Title: Sphingolipid levels in human dermal fibroblasts after GOLPH3 overexpression or silencing

GOLPH3 is a Golgi-associated oncoprotein that binds several sphingolipid-synthesising enzymes. It packages them into vesicles for retrograde transport within the Golgi, which controls where they sit in the stack and how quickly they are sent to lysosomes for degradation. Human dermal fibroblasts were either infected with an adenovirus encoding GOLPH3 or treated with siRNA against it, and compared with untreated cells. Ceramides, hexosylceramides, lactosylceramides and sphingomyelins of different chain lengths were quantified by targeted LC-MS/MS.

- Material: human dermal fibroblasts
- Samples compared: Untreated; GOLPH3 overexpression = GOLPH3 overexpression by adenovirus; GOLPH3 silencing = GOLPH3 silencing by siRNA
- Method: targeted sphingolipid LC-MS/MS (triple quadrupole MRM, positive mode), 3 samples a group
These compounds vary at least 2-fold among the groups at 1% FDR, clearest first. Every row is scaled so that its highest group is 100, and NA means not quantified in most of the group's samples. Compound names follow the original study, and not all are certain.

compound	Untreated	GOLPH3 overexpression	GOLPH3 silencing
Cer 18:1;O2/16:0	68	39	100
Cer 18:1;O2/18:0	95	46	100
HexCer 18:1;O2/22:0	52	46	100
Cer 18:1;O2/14:0	73	45	100
Cer 18:1;O2/20:0	94	46	100
Cer 18:1;O2/22:1	82	46	100

The varying species are mostly ceramides with acyl chains from 14:0 to 22:1. All of them are lowest in GOLPH3-overexpressing cells, at roughly half the level of the silenced cells, and HexCer 22:0 is about twice as high after silencing as in either other group. The comparison group was untreated rather than mock-infected or given a non-targeting siRNA, so effects of adenoviral infection or transfection itself cannot be separated from those of GOLPH3.